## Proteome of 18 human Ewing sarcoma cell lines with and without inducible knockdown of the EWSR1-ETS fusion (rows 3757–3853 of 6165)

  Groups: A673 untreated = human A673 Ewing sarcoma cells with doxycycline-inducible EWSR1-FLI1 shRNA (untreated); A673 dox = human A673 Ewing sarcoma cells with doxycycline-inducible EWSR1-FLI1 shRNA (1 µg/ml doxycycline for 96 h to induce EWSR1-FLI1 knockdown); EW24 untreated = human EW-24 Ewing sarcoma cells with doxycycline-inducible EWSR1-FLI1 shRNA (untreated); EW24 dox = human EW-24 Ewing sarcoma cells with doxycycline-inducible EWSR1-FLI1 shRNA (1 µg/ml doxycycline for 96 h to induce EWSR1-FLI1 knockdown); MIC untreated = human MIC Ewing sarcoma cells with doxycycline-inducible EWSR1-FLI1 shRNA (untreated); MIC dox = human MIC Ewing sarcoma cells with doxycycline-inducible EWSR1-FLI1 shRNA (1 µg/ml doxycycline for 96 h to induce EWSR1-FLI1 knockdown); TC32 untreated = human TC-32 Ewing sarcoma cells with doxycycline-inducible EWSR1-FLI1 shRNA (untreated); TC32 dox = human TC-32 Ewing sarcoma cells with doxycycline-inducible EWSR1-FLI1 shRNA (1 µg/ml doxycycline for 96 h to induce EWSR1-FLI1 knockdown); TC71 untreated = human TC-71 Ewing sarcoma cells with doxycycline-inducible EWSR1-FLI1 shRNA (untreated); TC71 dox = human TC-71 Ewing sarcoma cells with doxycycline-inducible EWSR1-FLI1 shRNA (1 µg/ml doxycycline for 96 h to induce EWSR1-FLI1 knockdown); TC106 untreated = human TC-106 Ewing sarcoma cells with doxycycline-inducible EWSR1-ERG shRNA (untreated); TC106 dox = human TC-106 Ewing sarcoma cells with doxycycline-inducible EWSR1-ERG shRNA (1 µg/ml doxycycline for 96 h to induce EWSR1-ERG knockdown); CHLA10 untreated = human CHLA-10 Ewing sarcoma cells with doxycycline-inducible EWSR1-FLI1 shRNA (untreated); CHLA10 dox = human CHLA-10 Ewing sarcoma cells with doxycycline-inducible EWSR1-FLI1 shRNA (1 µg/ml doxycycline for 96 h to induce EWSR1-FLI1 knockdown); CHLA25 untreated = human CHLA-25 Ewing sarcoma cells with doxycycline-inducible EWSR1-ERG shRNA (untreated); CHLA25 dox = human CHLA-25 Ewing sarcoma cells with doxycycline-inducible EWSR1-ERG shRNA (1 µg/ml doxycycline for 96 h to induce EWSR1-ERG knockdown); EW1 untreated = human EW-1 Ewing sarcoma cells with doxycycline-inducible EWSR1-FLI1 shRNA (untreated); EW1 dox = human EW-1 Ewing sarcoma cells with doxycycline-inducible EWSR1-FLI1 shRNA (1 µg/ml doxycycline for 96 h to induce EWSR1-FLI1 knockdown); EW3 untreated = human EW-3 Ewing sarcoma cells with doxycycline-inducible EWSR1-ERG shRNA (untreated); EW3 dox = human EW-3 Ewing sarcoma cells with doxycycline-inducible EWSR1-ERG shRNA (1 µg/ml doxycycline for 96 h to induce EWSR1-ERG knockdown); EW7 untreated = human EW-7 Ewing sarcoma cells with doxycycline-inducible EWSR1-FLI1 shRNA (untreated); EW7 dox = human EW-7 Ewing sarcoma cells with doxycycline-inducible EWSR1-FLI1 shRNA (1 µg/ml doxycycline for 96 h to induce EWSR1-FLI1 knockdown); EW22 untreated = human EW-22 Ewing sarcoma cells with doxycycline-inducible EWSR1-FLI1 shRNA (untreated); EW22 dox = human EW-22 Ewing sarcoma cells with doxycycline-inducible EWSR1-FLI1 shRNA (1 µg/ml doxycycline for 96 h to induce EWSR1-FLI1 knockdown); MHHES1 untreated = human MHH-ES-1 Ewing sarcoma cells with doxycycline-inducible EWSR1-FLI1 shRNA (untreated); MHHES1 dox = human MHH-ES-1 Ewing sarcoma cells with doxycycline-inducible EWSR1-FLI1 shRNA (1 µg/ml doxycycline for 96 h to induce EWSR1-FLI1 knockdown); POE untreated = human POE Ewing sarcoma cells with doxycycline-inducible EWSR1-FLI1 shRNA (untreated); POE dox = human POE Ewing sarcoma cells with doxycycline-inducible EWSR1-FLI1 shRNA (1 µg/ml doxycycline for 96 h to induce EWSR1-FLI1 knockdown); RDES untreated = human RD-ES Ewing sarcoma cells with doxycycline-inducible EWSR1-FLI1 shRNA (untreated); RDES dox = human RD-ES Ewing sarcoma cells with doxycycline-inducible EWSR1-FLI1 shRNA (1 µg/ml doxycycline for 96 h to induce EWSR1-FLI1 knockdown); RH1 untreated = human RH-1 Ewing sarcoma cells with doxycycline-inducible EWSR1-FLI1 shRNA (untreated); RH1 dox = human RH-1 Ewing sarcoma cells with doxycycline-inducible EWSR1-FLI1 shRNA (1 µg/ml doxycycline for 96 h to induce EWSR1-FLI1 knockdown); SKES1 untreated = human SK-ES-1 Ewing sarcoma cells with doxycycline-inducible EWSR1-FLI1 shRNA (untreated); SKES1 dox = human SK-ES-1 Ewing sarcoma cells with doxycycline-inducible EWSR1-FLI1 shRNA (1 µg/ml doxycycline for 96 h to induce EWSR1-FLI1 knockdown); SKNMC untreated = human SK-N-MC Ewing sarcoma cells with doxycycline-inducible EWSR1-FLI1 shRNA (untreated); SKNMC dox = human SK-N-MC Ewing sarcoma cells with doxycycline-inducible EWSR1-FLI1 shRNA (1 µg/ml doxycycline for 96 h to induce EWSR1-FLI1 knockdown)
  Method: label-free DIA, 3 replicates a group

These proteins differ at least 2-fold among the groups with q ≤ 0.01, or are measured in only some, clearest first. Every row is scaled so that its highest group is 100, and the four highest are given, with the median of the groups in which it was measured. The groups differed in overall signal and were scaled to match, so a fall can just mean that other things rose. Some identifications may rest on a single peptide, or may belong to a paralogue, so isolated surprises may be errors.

LUC7L (Putative RNA-binding protein Luc7-like 1) [Q9NQ29]: CHLA25 untreated (100), MHHES1 untreated (92), CHLA25 dox (90), MHHES1 dox (90), median of 36 (58); TOMM5 (Mitochondrial import receptor subunit TOM5 homolog) [Q8N4H5]: TC106 untreated (100), EW1 dox (90), TC106 dox (89), EW1 untreated (78), median of 36 (43); RTCB (RNA-splicing ligase RtcB homolog) [Q9Y3I0]: RDES dox (100), EW1 dox (98), MHHES1 dox (94), CHLA25 dox (88), median of 36 (70); SLC26A6 (Solute carrier family 26 member 6) [Q9BXS9]: TC71 untreated (100), EW7 dox (98), TC71 dox (93), MHHES1 dox (85), median of 36 (64); VDAC2 (Non-selective voltage-gated ion channel VDAC2) [P45880]: EW7 dox (100), RDES dox (81), EW1 dox (79), CHLA25 dox (79), median of 36 (54); AFG2B (ATPase family gene 2 protein homolog B) [Q9BVQ7]: TC32 untreated (100), EW3 untreated (89), SKNMC untreated (84), RH1 dox (82), median of 34 (58); THSD4 (Thrombospondin type-1 domain-containing protein 4) [Q6ZMP0]: RDES dox (100), A673 dox (99), MIC untreated (93), EW24 untreated (91), median of 36 (64); AP3D1 (AP-3 complex subunit delta-1) [O14617]: SKNMC untreated (100), SKNMC dox (99), EW1 dox (82), POE untreated (79), median of 36 (64); YTHDF3 (YTH domain-containing family protein 3) [Q7Z739]: SKES1 dox (100), TC32 dox (100), TC32 untreated (96), SKES1 untreated (95), median of 36 (60); NDUFA3 (NADH dehydrogenase [ubiquinone] 1 alpha subcomplex subunit 3) [O95167]: CHLA10 untreated (100), CHLA10 dox (81), TC71 untreated (69), TC71 dox (65), median of 16 (34); RPL36 (Large ribosomal subunit protein eL36) [Q9Y3U8]: TC32 untreated (100), TC71 untreated (93), TC71 dox (89), TC32 dox (86), median of 36 (61); ARHGAP35 (Rho GTPase-activating protein 35) [Q9NRY4]: EW7 untreated (100), TC71 untreated (53), RDES untreated (41), EW22 dox (37), median of 36 (24).
DAD1 (Dolichyl-diphosphooligosaccharide--protein glycosyltransferase subunit DAD1) [P61803]: A673 dox (100), EW24 dox (83), POE untreated (79), EW24 untreated (76), median of 36 (51); TMEM9 (Proton-transporting V-type ATPase complex assembly regulator TMEM9) [Q9P0T7]: MIC dox (100), EW24 untreated (96), MIC untreated (96), EW7 untreated (87), median of 24 (56); EXOC2 (Exocyst complex component 2) [Q96KP1]: EW3 untreated (100), EW3 dox (99), EW1 dox (87), MHHES1 dox (82), median of 32 (64); ZEB2 (Zinc finger E-box-binding homeobox 2) [O60315]: MIC dox (100), MIC untreated (85), CHLA10 dox (70), CHLA10 untreated (68), median of 28 (34); XPO5 (Exportin-5) [Q9HAV4]: CHLA10 untreated (100), CHLA10 dox (90), TC71 untreated (81), SKNMC untreated (74), median of 36 (60); ZNF280C (Zinc finger protein 280C) [Q8ND82]: RH1 untreated (100), CHLA25 untreated (96), CHLA25 dox (76), RH1 dox (72), median of 20 (46); HDAC2 (Histone deacetylase 2) [Q92769]: RH1 untreated (100), CHLA10 untreated (98), MIC untreated (97), RH1 dox (88), median of 36 (56); SREK1 (Splicing regulatory glutamine/lysine-rich protein 1) [Q8WXA9]: EW1 untreated (100), EW1 dox (90), TC106 untreated (80), TC106 dox (80), median of 36 (58); INTS12 (Integrator complex subunit 12) [Q96CB8]: TC71 dox (100), TC71 untreated (76), EW1 untreated (67), EW1 dox (63), median of 24 (28); ERGIC1 (Endoplasmic reticulum-Golgi intermediate compartment protein 1) [Q969X5]: TC106 dox (100), EW22 dox (93), TC106 untreated (90), POE dox (81), median of 34 (56); PPP2R5C (Serine/threonine-protein phosphatase 2A 56 kDa regulatory subunit gamma isoform) [Q13362]: A673 untreated (100), TC32 untreated (89), MIC untreated (88), MIC dox (86), median of 36 (60); STX7 (Syntaxin-7) [O15400]: EW22 dox (100), SKNMC untreated (93), RDES dox (91), EW3 dox (90), median of 34 (62).
SRP54 (Signal recognition particle subunit SRP54) [P61011]: SKNMC untreated (100), RDES dox (99), RDES untreated (98), SKNMC dox (95), median of 36 (77); PPIH (Peptidyl-prolyl cis-trans isomerase H) [O43447]: SKES1 dox (100), SKNMC untreated (99), CHLA25 untreated (98), EW22 untreated (93), median of 36 (64); CBR1 (Carbonyl reductase [NADPH] 1) [P16152]: RH1 untreated (100), RH1 dox (95), SKNMC untreated (90), CHLA25 dox (89), median of 36 (58); BABAM1 (BRISC and BRCA1-A complex member 1) [Q9NWV8]: SKNMC dox (100), SKNMC untreated (98), CHLA25 dox (76), EW1 untreated (74), median of 36 (56); MED12 (Mediator of RNA polymerase II transcription subunit 12) [Q93074]: RH1 dox (100), RH1 untreated (77), MIC dox (53), MIC untreated (52), median of 34 (22); TRIM4 (E3 ubiquitin-protein ligase TRIM4) [Q9C037]: RH1 dox (100), A673 untreated (96), POE untreated (96), RH1 untreated (96), median of 36 (50); NAP1L4 (Nucleosome assembly protein 1-like 4) [Q99733]: CHLA25 untreated (100), CHLA25 dox (92), POE untreated (75), TC71 untreated (73), median of 36 (60); DAGLB (Diacylglycerol lipase-beta) [Q8NCG7]: SKES1 untreated (100), RDES untreated (83), SKES1 dox (72), SKNMC untreated (68), median of 36 (35); PRPF38B (Pre-mRNA-splicing factor 38B) [Q5VTL8]: CHLA10 untreated (100), CHLA10 dox (90), POE dox (71), TC71 untreated (69), median of 30 (46); DIS3L2 (DIS3-like exonuclease 2) [Q8IYB7]: EW22 dox (100), POE dox (94), POE untreated (92), TC106 untreated (86), median of 36 (69); PAFAH1B2 (Platelet-activating factor acetylhydrolase IB subunit alpha2) [P68402]: A673 untreated (100), A673 dox (96), MHHES1 dox (94), MHHES1 untreated (83), median of 36 (50); YTHDF2 (YTH domain-containing family protein 2) [Q9Y5A9]: EW22 untreated (100), EW24 untreated (84), EW22 dox (80), RDES untreated (78), median of 36 (63).
S100B (Protein S100-B) [P04271]: CHLA10 dox (100), CHLA10 untreated (46), RH1 dox (30), RH1 untreated (17), median of 6 (17); PHC3 (Polyhomeotic-like protein 3) [Q8NDX5]: EW24 untreated (100), TC71 dox (55), EW24 dox (42), MIC untreated (41), median of 24 (12); ENTPD3 (Ectonucleoside triphosphate diphosphohydrolase 3) [O75355]: TC106 untreated (100), A673 dox (98), A673 untreated (97), EW22 untreated (92), median of 36 (74); NELFB (Negative elongation factor B) [Q8WX92]: RDES untreated (100), EW7 untreated (99), RH1 dox (84), TC32 dox (77), median of 36 (41); CUL5 (Cullin-5) [Q93034]: EW22 dox (100), A673 dox (95), MHHES1 dox (94), EW22 untreated (87), median of 34 (54); CWC25 (Pre-mRNA-splicing factor CWC25 homolog) [Q9NXE8]: CHLA25 untreated (100), CHLA25 dox (78), EW7 dox (78), EW22 dox (76), median of 34 (46); ARCN1 (Coatomer subunit delta) [P48444]: A673 dox (100), MHHES1 dox (85), A673 untreated (83), POE untreated (82), median of 36 (54); PCF11 (Pre-mRNA cleavage complex 2 protein Pcf11) [O94913]: EW7 untreated (100), SKNMC dox (89), EW7 dox (85), SKNMC untreated (80), median of 28 (48); FLII (Protein flightless-1 homolog) [Q13045]: EW7 dox (100), EW7 untreated (96), A673 dox (93), TC106 dox (89), median of 36 (60); ARL15 (ADP-ribosylation factor-like protein 15) [Q9NXU5]: RDES untreated (100), RDES dox (84), TC32 untreated (82), TC32 dox (77), median of 6 (77); MRPS23 (Small ribosomal subunit protein mS23) [Q9Y3D9]: TC71 dox (100), SKES1 dox (85), EW1 dox (80), SKES1 untreated (77), median of 36 (57); CPNE7 (Copine-7) [Q9UBL6]: A673 untreated (100), A673 dox (52), RH1 dox (2), RH1 untreated (1).
AKT1 (RAC-alpha serine/threonine-protein kinase) [P31749]: A673 dox (100), RDES dox (75), A673 untreated (62), SKNMC dox (52), median of 30 (25); ARHGEF40 (Rho guanine nucleotide exchange factor 40) [Q8TER5]: TC106 dox (100), TC106 untreated (81), TC71 dox (66), CHLA25 untreated (64), median of 20 (27); THEM6 (Protein THEM6) [Q8WUY1]: EW7 untreated (100), EW7 dox (88), TC32 dox (71), SKNMC dox (58), median of 36 (34); UQCRC2 (Cytochrome b-c1 complex subunit 2, mitochondrial) [P22695]: EW7 dox (100), CHLA10 dox (88), EW3 dox (88), MHHES1 dox (86), median of 36 (65); PGRMC2 (Membrane-associated progesterone receptor component 2) [O15173]: EW7 dox (100), TC106 dox (100), A673 dox (99), CHLA25 dox (98), median of 36 (59); FYN (Tyrosine-protein kinase Fyn) [P06241]: CHLA25 dox (100), CHLA25 untreated (77), MHHES1 dox (77), A673 dox (76), median of 30 (42); PPP1R12C (Protein phosphatase 1 regulatory subunit 12C) [Q9BZL4]: EW3 dox (100), TC32 dox (94), CHLA10 untreated (85), CHLA10 dox (82), median of 12 (53); GTF2H1 (General transcription factor IIH subunit 1) [P32780]: CHLA25 dox (100), SKNMC untreated (92), CHLA10 untreated (89), CHLA25 untreated (82), median of 36 (49); MOB3A (MOB kinase activator 3A) [Q96BX8]: POE dox (100), POE untreated (98), SKNMC dox (86), CHLA10 untreated (84), median of 22 (62); NOLC1 (Nucleolar and coiled-body phosphoprotein 1) [Q14978]: CHLA25 untreated (100), EW1 untreated (99), CHLA25 dox (93), RDES untreated (89), median of 36 (64); RFXAP (Regulatory factor X-associated protein) [O00287]: TC71 dox (100), SKNMC dox (83), TC71 untreated (82), SKNMC untreated (60), median of 12 (23); NDUFS3 (NADH dehydrogenase [ubiquinone] iron-sulfur protein 3, mitochondrial) [O75489]: EW3 dox (100), EW3 untreated (98), TC71 untreated (89), EW7 dox (86), median of 36 (57).
APAF1 (Apoptotic protease-activating factor 1) [O14727]: TC106 dox (100), TC71 untreated (97), TC106 untreated (94), TC71 dox (92), median of 36 (71); NLRP2 (NACHT, LRR and PYD domains-containing protein 2) [Q9NX02]: EW3 dox (100), CHLA25 dox (94), EW3 untreated (94), CHLA25 untreated (93), median of 14 (55); PRPF31 (U4/U6 small nuclear ribonucleoprotein Prp31) [Q8WWY3]: CHLA10 dox (100), SKES1 dox (100), TC71 untreated (87), CHLA10 untreated (86), median of 36 (65); CCAR1 (Cell division cycle and apoptosis regulator protein 1) [Q8IX12]: CHLA10 dox (100), SKES1 dox (96), CHLA10 untreated (86), SKES1 untreated (82), median of 36 (55); DNAJA2 (DnaJ homolog subfamily A member 2) [O60884]: EW1 untreated (100), RDES untreated (96), RDES dox (94), EW22 untreated (93), median of 36 (60); YKT6 (Synaptobrevin homolog YKT6) [O15498]: RDES dox (100), A673 untreated (94), A673 dox (87), RDES untreated (86), median of 36 (51); SCARB1 (Scavenger receptor class B member 1) [Q8WTV0]: POE untreated (100), TC71 dox (76), SKNMC untreated (75), EW24 dox (74), median of 34 (47); USP7 (Ubiquitin carboxyl-terminal hydrolase 7) [Q93009]: RDES dox (100), RDES untreated (94), EW3 dox (79), EW7 untreated (77), median of 36 (61); CHTOP (Chromatin target of PRMT1 protein) [Q9Y3Y2]: CHLA10 dox (100), CHLA10 untreated (98), SKNMC dox (91), POE dox (81), median of 36 (59); HNRNPH1 (Heterogeneous nuclear ribonucleoprotein H) [P31943]: CHLA10 dox (100), CHLA10 untreated (98), TC106 untreated (88), MIC untreated (86), median of 36 (62); DHX32 (Putative pre-mRNA-splicing factor ATP-dependent RNA helicase DHX32) [Q7L7V1]: A673 untreated (100), RDES untreated (100), EW1 untreated (98), RDES dox (76), median of 30 (38); USP39 (Ubiquitin carboxyl-terminal hydrolase 39) [Q53GS9]: RH1 untreated (100), RH1 dox (99), MIC untreated (97), MIC dox (81), median of 36 (53).
CLPTM1L (Lipid scramblase CLPTM1L) [Q96KA5]: EW24 untreated (100), EW24 dox (96), TC106 untreated (95), TC106 dox (90), median of 26 (53); CD44 (CD44 antigen) [P16070]: RDES dox (100), A673 dox (59), RDES untreated (26), A673 untreated (8); GCAT (2-amino-3-ketobutyrate coenzyme A ligase, mitochondrial) [O75600]: EW22 dox (100), EW22 untreated (74), EW24 dox (74), EW24 untreated (72), median of 6 (72); FXR1 (RNA-binding protein FXR1) [P51114]: POE untreated (100), POE dox (88), RH1 untreated (87), TC32 untreated (82), median of 36 (66); GSR (Glutathione reductase, mitochondrial) [P00390]: CHLA10 untreated (100), CHLA10 dox (99), EW7 dox (88), TC106 dox (88), median of 36 (49); SCAF4 (SR-related and CTD-associated factor 4) [O95104]: MIC dox (100), CHLA10 untreated (96), MIC untreated (89), CHLA10 dox (80), median of 36 (47); AP2S1 (AP-2 complex subunit sigma) [P53680]: EW1 dox (100), A673 dox (88), EW1 untreated (83), CHLA25 dox (82), median of 36 (62); NCBP1 (Nuclear cap-binding protein subunit 1) [Q09161]: SKES1 untreated (100), SKES1 dox (99), CHLA10 untreated (83), CHLA10 dox (80), median of 36 (53); PTPRE (Receptor-type tyrosine-protein phosphatase epsilon) [P23469]: CHLA25 dox (100), CHLA25 untreated (94), EW3 dox (72), CHLA10 dox (71), median of 22 (41); VDAC1 (Non-selective voltage-gated ion channel VDAC1) [P21796]: TC32 untreated (100), TC106 dox (93), TC32 dox (86), EW3 untreated (84), median of 36 (54); MRPL15 (Large ribosomal subunit protein uL15m) [Q9P015]: EW1 dox (100), TC32 dox (94), RH1 untreated (91), RH1 dox (91), median of 36 (72); AFDN (Afadin) [P55196]: CHLA10 untreated (100), TC106 untreated (89), TC106 dox (87), CHLA10 dox (76), median of 36 (41).
CSTF2 (Cleavage stimulation factor subunit 2) [P33240]: CHLA25 untreated (100), MIC dox (93), MIC untreated (90), TC106 dox (89), median of 36 (52); RBM15 (RNA-binding protein 15) [Q96T37]: TC71 dox (100), TC71 untreated (96), EW22 dox (81), CHLA10 dox (76), median of 36 (59); ALDH3A2 (Aldehyde dehydrogenase family 3 member A2) [P51648]: SKNMC untreated (100), SKNMC dox (94), A673 dox (84), A673 untreated (82), median of 36 (48); CHMP2B (Charged multivesicular body protein 2b) [Q9UQN3]: RDES dox (100), RDES untreated (86), TC71 dox (80), TC71 untreated (70), median of 10 (67); CAMSAP1 (Calmodulin-regulated spectrin-associated protein 1) [Q5T5Y3]: POE untreated (100), POE dox (99), RDES dox (94), RDES untreated (82), median of 10 (37); TMEM165 (Putative divalent cation/proton antiporter TMEM165) [Q9HC07]: RH1 dox (100), MHHES1 dox (97), EW1 dox (90), EW7 dox (89), median of 36 (58); SUMO1 (Small ubiquitin-related modifier 1) [P63165]: TC71 dox (100), MIC untreated (100), MIC dox (100), TC32 dox (75), median of 36 (51); ARHGEF15 (Rho guanine nucleotide exchange factor 15) [O94989]: TC106 dox (100), TC106 untreated (98), CHLA25 untreated (91), CHLA25 dox (86), median of 36 (46); WASH6P (WAS protein family homolog 6) [Q9NQA3]: SKNMC dox (100), EW24 dox (95), SKNMC untreated (93), EW24 untreated (87), median of 18 (38); ATP5F1B (ATP synthase F(1) complex subunit beta, mitochondrial) [P06576]: EW7 dox (100), TC106 dox (99), TC71 untreated (99), TC71 dox (98), median of 36 (72); GORASP2 (Golgi reassembly-stacking protein 2) [Q9H8Y8]: EW7 dox (100), TC106 dox (96), EW7 untreated (88), TC106 untreated (81), median of 36 (55); IPO7 (Importin-7) [O95373]: TC106 untreated (100), CHLA25 dox (99), TC106 dox (93), CHLA25 untreated (89), median of 36 (60).
GYG1 (Glycogenin-1) [P46976]: RDES dox (100), TC71 untreated (90), TC71 dox (87), RDES untreated (86), median of 14 (68).